Plasma proteome of broiler chickens resilient or susceptible to H7N1 high-pathogenicity avian influenza during the first 48 hours of infection

Ross 308 broiler chickens were inoculated with an H7N1 high-pathogenicity avian influenza virus. Each bird was classed as resilient or susceptible from its clinical signs, mortality, tissue lesions, viral antigen in tissues and viral shedding. Plasma was pooled from three birds per pool at 8, 24 and 48 hours after inoculation, and uninfected control birds were sampled at a single time point. Susceptible birds at 48 hours are only those still alive when sampled, because deaths began around that time.

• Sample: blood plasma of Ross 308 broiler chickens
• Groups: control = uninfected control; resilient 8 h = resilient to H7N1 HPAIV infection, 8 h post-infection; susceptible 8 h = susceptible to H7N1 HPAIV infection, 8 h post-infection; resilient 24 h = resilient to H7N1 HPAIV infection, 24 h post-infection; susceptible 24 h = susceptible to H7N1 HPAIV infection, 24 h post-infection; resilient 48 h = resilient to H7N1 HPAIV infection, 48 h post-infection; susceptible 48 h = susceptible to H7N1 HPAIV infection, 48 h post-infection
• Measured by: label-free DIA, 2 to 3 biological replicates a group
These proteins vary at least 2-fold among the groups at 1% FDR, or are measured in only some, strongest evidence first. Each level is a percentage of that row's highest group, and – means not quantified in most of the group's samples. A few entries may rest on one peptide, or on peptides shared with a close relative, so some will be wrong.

Gene name	Name	control	resilient 8 h	susceptible 8 h	resilient 24 h	susceptible 24 h	resilient 48 h	susceptible 48 h
PSAP	Prosaposin	9	7	7	6	6	8	100
CTSS	Cathepsin S	10	10	8	8	8	–	100
CTSB	Cathepsin B	15	22	16	17	19	18	100
ATIC	Bifunctional purine biosynthesis protein ATIC	23	14	12	13	11	19	100
CD109	CD109 molecule	73	85	100	58	81	58	20
CTSD	Cathepsin D	17	21	15	22	30	26	100
LCP1	Lymphocyte cytosolic protein 1	27	29	30	33	27	29	100
FTH	Ferritin heavy chain	38	32	36	37	35	31	100
ALPL	Alkaline phosphatase	96	96	97	86	94	100	29
COL1A1	Collagen alpha-1(I) chain	100	88	94	73	88	90	35
AKR1B1	Aldo-keto reductase family 1 member B1	68	33	36	35	41	39	100
MAN1A1	alpha-1,2-Mannosidase	44	47	48	42	36	46	100
OGN	Mimecan	68	97	73	95	84	100	46
COMP	Cartilage oligomeric matrix protein	85	84	87	86	88	100	47
ITM2A	Integral membrane protein 2	44	100	92	97	95	85	49

The proteins that peak in susceptible birds at 48 hours are mostly intracellular: lysosomal cathepsins B, D and S and prosaposin, together with the leukocyte actin-bundling protein LCP1 and ferritin heavy chain. This fits release from damaged tissue or activated phagocytes during severe systemic disease. Bone and cartilage matrix proteins such as alkaline phosphatase, collagen I, COMP and mimecan, which are prominent in the plasma of fast-growing broilers, are lowest in that same group.